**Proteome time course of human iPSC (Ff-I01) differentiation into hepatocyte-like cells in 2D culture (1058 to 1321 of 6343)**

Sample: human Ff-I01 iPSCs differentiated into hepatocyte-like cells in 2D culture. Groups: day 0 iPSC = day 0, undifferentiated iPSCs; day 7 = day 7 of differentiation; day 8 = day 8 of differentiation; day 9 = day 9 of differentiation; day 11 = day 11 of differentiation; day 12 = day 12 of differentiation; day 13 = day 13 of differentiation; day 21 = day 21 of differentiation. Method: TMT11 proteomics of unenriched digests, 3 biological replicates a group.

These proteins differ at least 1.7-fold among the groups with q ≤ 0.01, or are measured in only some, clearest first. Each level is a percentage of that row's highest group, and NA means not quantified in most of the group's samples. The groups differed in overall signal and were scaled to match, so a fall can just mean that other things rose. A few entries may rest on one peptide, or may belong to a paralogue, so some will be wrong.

Symbol,Protein id,Protein name,day 0 iPSC,day 7,day 8,day 9,day 11,day 12,day 13,day 21
CRYBG1,Q9Y4K1,Beta/gamma crystallin domain-containing protein 1,25,9,9,12,55,70,100,22
PEPD,P12955,Xaa-Pro dipeptidase,27,9,8,13,22,24,32,100
RANGRF,Q9HD47,Ran guanine nucleotide release factor,100,57,50,48,28,17,14,17
SOD2,P04179,"Superoxide dismutase [Mn], mitochondrial",14,12,12,16,39,46,59,100
MSH6,P52701,DNA mismatch repair protein Msh6,100,72,65,52,40,29,25,16
SEL1L,Q9UBV2,Protein sel-1 homolog 1,13,41,48,40,48,65,61,100
H6PD,O95479,GDH/6PGL endoplasmic bifunctional protein,15,25,30,29,37,50,59,100
INSR,P06213,Insulin receptor,11,17,15,17,21,33,46,100
NPC1,O15118,NPC intracellular cholesterol transporter 1,14,28,36,35,55,81,100,90
ABCB6,Q9NP58,ATP-binding cassette sub-family B member 6,11,36,40,35,31,39,39,100
NNT,Q13423,"NAD(P) transhydrogenase, mitochondrial",15,16,22,23,35,39,42,100
ARF4,P18085,ADP-ribosylation factor 4,24,12,16,16,22,30,38,100
ARL8B,Q9NVJ2,ADP-ribosylation factor-like protein 8B,14,45,44,38,34,38,40,100
MELK,Q14680,Maternal embryonic leucine zipper kinase,100,35,39,37,23,17,13,15
SLC1A3,P43003,Excitatory amino acid transporter 1,12,6,7,9,41,79,100,15
INF2,Q27J81,Inverted formin-2,15,18,21,19,38,52,58,100
PASK,Q96RG2,PAS domain-containing serine/threonine-protein kinase,100,26,28,32,25,23,17,12
PLOD1,Q02809,"Procollagen-lysine,2-oxoglutarate 5-dioxygenase 1",15,32,36,30,41,78,100,75
MARCKSL1,P49006,MARCKS-related protein,100,89,83,89,72,59,60,14
KIF18A,Q8NI77,Kinesin-like protein KIF18A,100,48,81,60,26,11,11,12
CKAP2,Q8WWK9,Cytoskeleton-associated protein 2,100,52,61,71,38,27,27,12
AGPAT1,Q99943,1-acyl-sn-glycerol-3-phosphate acyltransferase alpha,12,54,70,61,72,86,100,65
C1S,F8WCZ6,Complement C1s subcomponent,8,17,22,38,63,81,100,42
ITGA5,P08648,Integrin alpha-5,12,78,91,67,55,71,100,99
DECR1,Q16698,"2,4-dienoyl-CoA reductase [(3E)-enoyl-CoA-producing], mitochondrial",15,26,25,30,51,61,84,100
GATA4,P43694,Transcription factor GATA-4,55,81,74,100,73,59,34,15
HNF1B,H0YL84,Hepatocyte nuclear factor 1-beta,8,32,56,100,78,51,47,32
TBX3,O15119,T-box transcription factor TBX3,9,54,64,100,53,23,23,13
LZTS1,Q9Y250,Leucine zipper putative tumor suppressor 1,38,100,54,41,27,19,25,15
TNIK,Q9UKE5,TRAF2 and NCK-interacting protein kinase,90,15,14,19,53,81,100,83
EXOSC5,Q9NQT4,Exosome complex component RRP46,89,100,87,75,66,50,47,20
ADSS1,Q8N142,Adenylosuccinate synthetase isozyme 1,100,24,26,26,22,22,16,9
TXNDC11,Q6PKC3,Thioredoxin domain-containing protein 11,12,21,23,24,34,47,80,100
DHRS1,Q96LJ7,Dehydrogenase/reductase SDR family member 1,15,26,41,41,50,85,100,51
HSD17B4,P51659,Peroxisomal multifunctional enzyme type 2,30,27,23,14,24,37,46,100
GLRX5,Q86SX6,"Glutaredoxin-related protein 5, mitochondrial",19,18,20,21,41,61,89,100
GGCT,O75223,Gamma-glutamylcyclotransferase,100,15,13,14,12,10,11,17
CLN8,Q9UBY8,Protein CLN8,9,100,80,61,47,48,53,44
GPATCH4,Q5T3I0,G patch domain-containing protein 4,100,76,46,32,32,27,26,14
RABL2B,Q9UNT1,Rab-like protein 2B,100,45,42,32,29,28,27,14
ZMYM4,Q5VZL5,Zinc finger MYM-type protein 4,84,100,92,80,70,57,50,20
SLC35A2,P78381,UDP-galactose translocator,15,42,46,36,55,80,78,100
LRRN1,Q6UXK5,Leucine-rich repeat neuronal protein 1,100,26,30,37,14,10,12,10
TRIM28,Q13263,Transcription intermediary factor 1-beta,76,100,85,85,64,48,48,19
SACM1L,Q9NTJ5,Phosphatidylinositol-3-phosphatase SAC1,12,100,92,61,52,56,56,51
ANO10,Q9NW15,Anoctamin-10,13,41,50,45,60,84,100,75
GALC,P54803,Galactocerebrosidase,16,24,36,60,78,78,79,100
TMEM167B,Q9NRX6,Protein kish-B,16,17,18,19,25,34,40,100
PARP1,P09874,Poly [ADP-ribose] polymerase 1,100,48,44,51,50,43,27,15
LMNA,P02545,Prelamin-A/C,11,79,61,51,28,32,40,100
PSAP,B1AVU8,Prosaposin,17,18,22,35,66,76,86,100
CHRAC1,Q9NRG0,Chromatin accessibility complex protein 1,100,58,51,48,38,26,21,17
LRRC8E,Q6NSJ5,Volume-regulated anion channel subunit LRRC8E,13,42,41,32,29,42,57,100
FAM8A1,Q9UBU6,Protein FAM8A1,14,28,33,30,40,61,69,100
ELOVL4,Q9GZR5,Very long chain fatty acid elongase 4,24,71,100,72,37,43,34,6
DNAAF5,Q86Y56,Dynein axonemal assembly factor 5,100,39,34,37,28,26,22,17
ACADVL,P49748,"Very long-chain specific acyl-CoA dehydrogenase, mitochondrial",20,16,20,17,21,33,39,100
RP2,O75695,Protein XRP2,13,33,37,31,27,32,37,100
FIGNL1,Q6PIW4,Fidgetin-like protein 1,100,47,46,54,34,22,19,11
ALDOC,P09972,Fructose-bisphosphate aldolase C,72,11,13,13,17,34,42,100
CCNA2,P20248,Cyclin-A2,100,15,25,22,13,10,7,9
TBL2,E9PF19,Transducin beta-like protein 2,13,67,69,49,52,67,73,100
MAPRE2,Q15555,Microtubule-associated protein RP/EB family member 2,100,14,17,15,10,11,10,41
PCGF2,P35227,Polycomb group RING finger protein 2,53,100,81,70,42,31,26,14
CACYBP,Q9HB71,Calcyclin-binding protein,100,38,30,37,28,22,17,13
MDC1,Q14676,Mediator of DNA damage checkpoint protein 1,100,95,78,74,72,53,48,18
MFAP3,P55082,Microfibril-associated glycoprotein 3,13,34,32,25,24,34,44,100
NAF1,Q96HR8,H/ACA ribonucleoprotein complex non-core subunit NAF1,100,44,41,36,35,26,22,16
BET1L,Q9NYM9,BET1-like protein,13,26,27,23,50,84,100,98
CHST13,Q8NET6,Carbohydrate sulfotransferase 13,10,11,17,19,39,76,100,83
NFYB,F8VSL3,Nuclear transcription factor Y subunit beta,100,68,59,55,51,40,36,18
GOLM1,Q8NBJ4,Golgi membrane protein 1,17,19,25,25,37,42,52,100
NES,P48681,Nestin,100,62,32,22,13,13,15,16
KIF23,Q02241,Kinesin-like protein KIF23,43,95,100,90,46,34,22,9
HPF1,Q9NWY4,Histone PARylation factor 1,100,50,48,47,34,26,20,12
LNP,F5H2Q7,Protein lunapark,11,47,56,39,45,58,52,100
PLCXD3,Q63HM9,PI-PLC X domain-containing protein 3,5,48,59,100,63,35,24,17
LAMB2,P55268,Laminin subunit beta-2,29,18,19,13,18,28,37,100
NIBAN1,Q9BZQ8,Protein Niban 1,100,23,20,18,13,14,17,42
CBY1,B0QY54,Protein chibby homolog 1,37,100,87,71,63,63,61,13
PMS1,P54277,PMS1 protein homolog 1,100,43,32,33,26,19,18,11
TM9SF4,Q92544,Transmembrane 9 superfamily member 4,16,30,34,31,48,56,62,100
ATIC,P31939,Bifunctional purine biosynthesis protein ATIC,100,29,29,27,21,21,17,14
ATP13A1,Q9HD20,Endoplasmic reticulum transmembrane helix translocase,12,36,41,34,38,48,53,100
MLEC,Q14165,Malectin,14,47,51,44,68,91,100,85
OXSM,Q9NWU1,"3-oxoacyl-[acyl-carrier-protein] synthase, mitochondrial",15,46,51,49,61,71,85,100
COTL1,Q14019,Coactosin-like protein,100,14,11,11,9,11,15,39
TNKS1BP1,Q9C0C2,182 kDa tankyrase-1-binding protein,100,22,22,22,37,42,50,98
CLNS1A,P54105,Methylosome subunit pICln,100,35,36,33,24,19,16,15
POMC,P01189,Pro-opiomelanocortin,12,16,20,54,66,64,100,15
CBL,P22681,E3 ubiquitin-protein ligase CBL,100,44,47,39,35,32,28,14
RPRD1A,Q96P16,Regulation of nuclear pre-mRNA domain-containing protein 1A,100,99,89,88,67,54,38,16
DTNA,F8WE01,Dystrobrevin alpha,17,24,23,22,25,33,45,100
HOOK1,Q9UJC3,Protein Hook homolog 1,100,19,27,31,34,31,34,84
APOOL,Q6UXV4,MICOS complex subunit MIC27,16,20,23,19,25,29,34,100
IDUA,P35475,Alpha-L-iduronidase,11,14,14,20,40,51,51,100
PRDX3,P30048,"Thioredoxin-dependent peroxide reductase, mitochondrial",15,16,18,22,32,37,54,100
FKBP5,Q13451,Peptidyl-prolyl cis-trans isomerase FKBP5,100,57,54,45,31,19,15,16
TRAK2,O60296,Trafficking kinesin-binding protein 2,16,28,40,58,79,95,100,71
TRIM71,Q2Q1W2,E3 ubiquitin-protein ligase TRIM71,100,48,62,74,82,67,58,20
ZNF738,M0R024,Protein ZNF738,100,41,36,38,36,24,24,10
MYG1,Q9HB07,MYG1 exonuclease,100,70,59,50,35,26,25,19
ERG28,Q9UKR5,Ergosterol biosynthetic protein 28 homolog,14,39,35,43,45,63,72,100
ARMC9,Q7Z3E5,LisH domain-containing protein ARMC9,100,37,43,54,40,34,25,14
RPGRIP1L,H3BPF5,Protein fantom,76,77,85,94,100,85,81,16
CISD2,Q8N5K1,CDGSH iron-sulfur domain-containing protein 2,13,40,43,39,39,42,44,100
KTN1,Q86UP2,Kinectin,19,72,76,82,79,82,88,100
ZMPSTE24,O75844,CAAX prenyl protease 1 homolog,13,53,62,47,53,58,58,100
CFAP298,P57076,Cilia- and flagella-associated protein 298,100,46,32,33,21,18,16,14
LHPP,Q9H008,Phospholysine phosphohistidine inorganic pyrophosphate phosphatase,100,13,17,17,27,30,35,86
CGN,Q9P2M7,Cingulin,16,30,39,39,55,83,92,100
GPR75-ASB3,H7BYZ6,Ankyrin repeat and SOCS box protein 3,100,63,66,58,35,32,21,19
AADAT,Q8N5Z0,"Kynurenine/alpha-aminoadipate aminotransferase, mitochondrial",15,34,40,41,74,81,100,40
PSRC1,Q5T2Z1,Proline/serine-rich coiled-coil protein 1,100,27,26,28,20,14,15,13
ALAS1,P13196,"5-aminolevulinate synthase, non-specific, mitochondrial",19,19,24,22,34,61,100,98
C18orf32,Q8TCD1,UPF0729 protein C18orf32,12,59,70,45,39,47,52,100
KCTD15,Q96SI1,BTB/POZ domain-containing protein KCTD15,100,83,48,64,58,42,46,11
SCYL1,E9PS17,N-terminal kinase-like protein,26,17,19,24,30,39,42,100
MOV10,Q9HCE1,Helicase MOV-10,30,22,35,40,69,96,100,94
PHF24,Q9UPV7,PHD finger protein 24,9,18,20,24,72,94,100,15
CNN2,B4DDF4,Calponin,56,100,70,37,27,17,18,31
HNRNPH3,P31942,Heterogeneous nuclear ribonucleoprotein H3,54,97,100,100,78,58,56,16
DCLK1,O15075,Serine/threonine-protein kinase DCLK1,100,45,49,42,28,23,17,20
WDR19,Q8NEZ3,WD repeat-containing protein 19,100,40,44,51,46,44,39,16
PTP4A1,Q93096,Protein tyrosine phosphatase type IVA 1,12,20,25,31,51,65,77,100
HAAO,P46952,"3-hydroxyanthranilate 3,4-dioxygenase",11,10,11,14,23,24,35,100
NCDN,Q9UBB6,Neurochondrin,100,23,24,23,17,18,16,21
MTCH2,Q9Y6C9,Mitochondrial carrier homolog 2,16,25,28,26,35,44,53,100
POFUT2,Q9Y2G5,GDP-fucose protein O-fucosyltransferase 2,27,44,48,52,74,81,100,20
AKAP1,Q92667,"A-kinase anchor protein 1, mitochondrial",34,20,17,24,80,93,100,79
RNF170,Q96K19,E3 ubiquitin-protein ligase RNF170,13,44,45,46,64,89,100,91
ARHGAP10,A1A4S6,Rho GTPase-activating protein 10,19,27,32,41,58,87,100,91
ETFB,P38117,Electron transfer flavoprotein subunit beta,17,24,25,25,42,55,68,100
SYTL5,Q8TDW5,Synaptotagmin-like protein 5,12,16,27,57,73,59,66,100
BMPER,Q8N8U9,BMP-binding endothelial regulator protein,9,88,81,100,41,33,30,20
MET,P08581,Hepatocyte growth factor receptor,15,9,14,10,19,51,74,100
MSH2,P43246,DNA mismatch repair protein Msh2,100,70,68,54,46,30,26,11
DLK1,P80370,Protein delta homolog 1,7,13,12,10,19,76,100,35
B4GALT7,Q9UBV7,"Beta-1,4-galactosyltransferase 7",16,45,57,58,74,93,95,100
IGF2R,P11717,Cation-independent mannose-6-phosphate receptor,31,19,26,32,53,80,100,79
ARL6IP5,O75915,PRA1 family protein 3,14,54,65,65,62,70,59,100
DTNB,O60941,Dystrobrevin beta,70,58,65,70,97,95,100,16
ARMCX3,Q9UH62,Armadillo repeat-containing X-linked protein 3,19,35,39,33,50,81,100,96
TACC1,G8JLK4,Transforming acidic coiled-coil-containing protein 1,15,21,20,21,16,13,14,100
CDIPT,B3KY94,CDP-diacylglycerol--inositol 3-phosphatidyltransferase,15,59,57,47,39,43,37,100
FAT1,Q14517,Protocadherin Fat 1,20,21,26,31,70,91,100,43
DHCR7,Q9UBM7,7-dehydrocholesterol reductase,14,46,55,49,57,65,66,100
ZBTB3,Q9H5J0,Zinc finger and BTB domain-containing protein 3,100,51,44,45,37,24,24,13
TMEM214,Q6NUQ4,Transmembrane protein 214,13,34,41,31,48,69,80,100
SCO2,O43819,"Protein SCO2 homolog, mitochondrial",15,40,39,27,38,48,61,100
SLC43A1,O75387,Large neutral amino acids transporter small subunit 3,18,10,8,9,11,18,37,100
FAM83D,Q9H4H8,Protein FAM83D,100,31,31,32,20,13,12,14
EPHB3,P54753,Ephrin type-B receptor 3,14,95,87,100,71,71,83,22
HLA-DRB1,P01911,"HLA class II histocompatibility antigen, DRB1 beta chain",23,17,26,42,100,97,83,37
RPA2,P15927,Replication protein A 32 kDa subunit,100,52,47,53,43,31,24,12
MLH1,P40692,DNA mismatch repair protein Mlh1,100,40,32,38,29,22,23,14
PRPS2,P11908,Ribose-phosphate pyrophosphokinase 2,100,16,16,20,17,16,13,17
PTPN13,Q12923,Tyrosine-protein phosphatase non-receptor type 13,35,99,100,78,59,44,44,17
CCDC126,C9J0J0,Coiled-coil domain-containing protein 126,9,16,19,15,24,37,59,100
APOBEC3F,Q8IUX4,DNA dC->dU-editing enzyme APOBEC-3F,17,100,82,66,36,24,20,19
USO1,O60763,General vesicular transport factor p115,31,21,24,24,27,34,39,100
USP11,G5E9A6,Ubiquitin carboxyl-terminal hydrolase,100,46,42,42,36,35,28,15
GTSE1,Q9NYZ3,G2 and S phase-expressed protein 1,100,33,38,38,17,13,11,9
SIRPA,P78324,Tyrosine-protein phosphatase non-receptor type substrate 1,24,21,16,13,12,20,28,100
TAF1A,B4DS21,TATA box-binding protein-associated factor RNA polymerase I subunit A,65,100,87,80,61,42,29,11
BRD2,H0Y6K2,Bromodomain-containing protein 2,54,100,84,87,62,53,42,17
ZWINT,O95229,Outer kinetochore KNL1 complex subunit ZWINT,100,47,45,49,26,14,16,15
NSD2,O96028,Histone-lysine N-methyltransferase NSD2,94,100,91,94,86,67,52,18
DNMT1,F5GX68,DNA (cytosine-5)-methyltransferase 1,100,45,47,52,40,28,18,24
ZNF219,Q9P2Y4,Zinc finger protein 219,52,100,100,90,59,38,25,17
GM2A,P17900,Ganglioside GM2 activator,11,23,22,35,39,39,48,100
NACC1,Q96RE7,Nucleus accumbens-associated protein 1,100,55,41,37,41,28,22,13
ALG1,Q9BT22,Chitobiosyldiphosphodolichol beta-mannosyltransferase,14,32,36,29,33,41,41,100
JAK1,P23458,Tyrosine-protein kinase JAK1,15,17,17,21,29,34,41,100
ORC2,Q13416,Origin recognition complex subunit 2,100,95,75,71,51,38,31,18
CENPK,D6RHD3,Centromere protein K,100,58,48,51,37,24,23,13
SPATA20,Q8TB22,Spermatogenesis-associated protein 20,20,18,24,24,29,35,43,100
NLGN4X,Q8N0W4,"Neuroligin-4, X-linked",62,84,84,100,78,60,46,14
LRRC20,Q8TCA0,Leucine-rich repeat-containing protein 20,100,23,21,24,17,16,12,14
AS3MT,Q9HBK9,Arsenite methyltransferase,100,24,21,25,18,16,10,12
PPL,K7EKI8,Periplakin,17,50,67,69,87,85,98,100
VANGL1,Q8TAA9,Vang-like protein 1,21,100,60,50,33,36,29,13
DIPK2A,Q8NDZ4,Divergent protein kinase domain 2A,12,42,40,27,28,29,39,100
FUBP1,Q96AE4,Far upstream element-binding protein 1,100,87,87,95,77,55,50,21
CHTF8,P0CG13,Chromosome transmission fidelity protein 8 homolog,100,43,41,40,33,21,19,9
HK2,P52789,Hexokinase-2,57,43,42,45,29,20,22,100
ACOT13,Q9NPJ3,Acyl-coenzyme A thioesterase 13,22,18,21,19,25,28,36,100
MRNIP,Q6NTE8,MRN complex-interacting protein,71,86,100,90,61,47,39,13
SMAD1,Q15797,Mothers against decapentaplegic homolog 1,100,69,70,65,40,25,19,16
GEMIN4,I3L2C7,Gem-associated protein 4,100,55,54,49,41,33,31,19
TCEA2,Q15560,Transcription elongation factor A protein 2,57,100,93,91,64,43,38,16
TMEM179B,Q7Z7N9,Transmembrane protein 179B,13,19,21,20,29,35,41,100
RAP1B,P61224,Ras-related protein Rap-1b,18,36,34,32,44,64,76,100
DLAT,P10515,"Dihydrolipoyllysine-residue acetyltransferase component of pyruvate dehydrogenase complex, mitochondrial",15,25,27,25,33,41,55,100
THYN1,Q9P016,Thymocyte nuclear protein 1,100,85,97,96,89,63,55,18
HNRNPLL,Q8WVV9,Heterogeneous nuclear ribonucleoprotein L-like,72,100,84,74,57,49,46,24
TMED9,Q9BVK6,Transmembrane emp24 domain-containing protein 9,15,40,43,35,44,49,58,100
DYNLT3,A6NGJ0,Dynein light chain Tctex-type 3,23,12,24,66,100,91,72,83
CORO1A,P31146,Coronin-1A,100,27,23,25,16,15,14,26
DGAT2,Q96PD7,Diacylglycerol O-acyltransferase 2,12,20,17,17,29,57,58,100
TMPO,P42166,"Lamina-associated polypeptide 2, isoform alpha",50,100,82,86,85,64,51,18
LRRC8D,Q7L1W4,Volume-regulated anion channel subunit LRRC8D,21,17,18,26,56,88,100,42
CLTB,P09497,Clathrin light chain B,23,60,51,40,30,33,37,100
RAB32,Q13637,Ras-related protein Rab-32,16,24,23,24,27,35,39,100
HDAC2,J3KPW7,Histone deacetylase 2,96,100,80,81,68,50,47,24
RAB3D,O95716,Ras-related protein Rab-3D,17,28,26,24,32,45,52,100
ARHGAP29,Q52LW3,Rho GTPase-activating protein 29,17,37,44,49,84,85,84,100
TMEM63B,H3BLW6,CSC1-like protein 2,15,33,36,38,48,74,100,89
DPEP1,P16444,Dipeptidase 1,9,9,7,10,47,80,100,16
SLC1A5,Q15758,Neutral amino acid transporter B(0),100,41,33,24,11,22,23,18
ACBD3,Q9H3P7,Golgi resident protein GCP60,19,29,31,28,37,52,66,100
GDF15,Q99988,Growth/differentiation factor 15,7,79,71,64,71,54,79,100
FAM184A,Q8NB25,Protein FAM184A,17,100,79,52,21,13,14,11
SERPINH1,P50454,Serpin H1,19,33,31,32,60,75,100,82
SLC26A6,G3XAC1,Solute carrier family 26 member 6,19,19,21,17,17,32,45,100
BAD,Q92934,Bcl2-associated agonist of cell death,17,78,85,92,73,65,72,100
IPO5,O00410,Importin-5,100,26,24,24,23,27,29,19
DNAJC1,Q96KC8,DnaJ homolog subfamily C member 1,15,62,60,40,39,46,51,100
LZTS3,O60299,Leucine zipper putative tumor suppressor 3,14,17,17,18,21,26,39,100
ORC5,O43913,Origin recognition complex subunit 5,74,100,96,92,61,50,34,18
BIRC5,H3BLT4,Baculoviral IAP repeat-containing protein 5,100,51,42,46,28,17,17,14
SCD,O00767,Stearoyl-CoA desaturase,8,24,37,30,27,59,100,82
LAMA1,P25391,Laminin subunit alpha-1,12,27,35,49,95,100,88,34
LLGL2,J3QRV5,Lethal(2) giant larvae protein homolog 2,20,61,79,83,97,100,88,69
SLC27A3,Q5K4L6,Long-chain fatty acid transport protein 3,9,34,40,32,34,40,41,100
RAB11FIP5,Q9BXF6,Rab11 family-interacting protein 5,17,24,28,31,35,45,62,100
YBEY,P58557,Endoribonuclease YbeY,56,100,90,66,46,30,30,18
MOCOS,Q96EN8,Molybdenum cofactor sulfurase,100,7,6,6,5,8,4,43
PPM1L,Q5SGD2,Protein phosphatase 1L,13,21,24,26,31,41,46,100
CFL2,Q9Y281,Cofilin-2,32,17,16,19,20,26,36,100
SLC26A2,P50443,Sulfate transporter,15,24,30,37,39,49,72,100
HLA-C,P10321,"HLA class I histocompatibility antigen, C alpha chain",18,19,19,16,20,28,32,100
ORAI1,Q96D31,Calcium release-activated calcium channel protein 1,16,48,67,92,91,85,100,44
FST,P19883,Follistatin,13,89,76,79,100,70,67,13
RHBDF1,Q96CC6,Inactive rhomboid protein 1,15,32,40,38,44,75,95,100
RUVBL2,Q9Y230,RuvB-like 2,100,66,62,58,43,36,33,22
SRSF5,Q13243,Serine/arginine-rich splicing factor 5,92,100,87,98,81,62,64,22
BUB1B,O60566,Mitotic checkpoint serine/threonine-protein kinase BUB1 beta,100,15,16,18,10,7,8,16
GATAD1,Q8WUU5,GATA zinc finger domain-containing protein 1,89,100,99,78,72,57,47,20
RPL22L1,C9JYQ9,60S ribosomal protein L22-like 1,100,12,10,10,19,24,26,76
FBXO6,J3KQ72,F-box only protein 6,13,14,18,22,32,36,50,100
TONSL,Q96HA7,Tonsoku-like protein,100,48,50,53,43,32,28,15
CYP2S1,Q96SQ9,Cytochrome P450 2S1,100,60,57,34,17,15,13,20
TOP2B,Q02880,DNA topoisomerase 2-beta,77,95,100,96,80,78,41,18
VASN,Q6EMK4,Vasorin,11,21,22,20,35,79,100,26
HPSE,Q9Y251,Heparanase,21,20,21,25,17,15,12,100
TRMT112,Q9UI30,Multifunctional methyltransferase subunit TRM112-like protein,100,64,60,49,39,28,26,19
DCK,D6RFG8,Deoxycytidine kinase,100,74,71,68,57,44,34,19
KIAA0319L,Q8IZA0,Dyslexia-associated protein KIAA0319-like protein,30,19,25,23,34,46,59,100
HNF1A,F5H0K0,Hepatocyte nuclear factor 1-alpha,10,10,12,22,59,70,93,100
WDR62,O43379,WD repeat-containing protein 62,100,22,18,24,19,13,13,11
PNPLA8,J3KPL1,Calcium-independent phospholipase A2-gamma,18,31,33,29,44,58,72,100
ATP6AP1,Q15904,V-type proton ATPase subunit S1,19,54,53,51,69,69,74,100
ANXA4,P09525,Annexin A4,12,15,23,34,30,26,31,100
MPST,P25325,3-mercaptopyruvate sulfurtransferase,20,20,21,21,24,28,40,100
PDIA4,P13667,Protein disulfide-isomerase A4,16,33,31,26,34,39,48,100
LMBRD1,Q9NUN5,Lysosomal cobalamin transport escort protein LMBD1,16,36,48,43,56,60,82,100
CMPK1,P30085,UMP-CMP kinase,21,15,14,14,17,25,35,100
CADM1,Q9BY67,Cell adhesion molecule 1,14,37,42,60,100,87,91,24
PIGN,O95427,GPI ethanolamine phosphate transferase 1,13,67,69,62,80,77,86,100
LAMC1,P11047,Laminin subunit gamma-1,18,19,21,34,83,94,100,97
VLDLR,P98155,Very low-density lipoprotein receptor,32,100,61,34,16,12,14,14
MYO18A,J3KNX9,Unconventional myosin-XVIIIa,28,23,27,37,46,56,57,100
GMPR,P36959,GMP reductase 1,12,81,100,87,75,59,52,43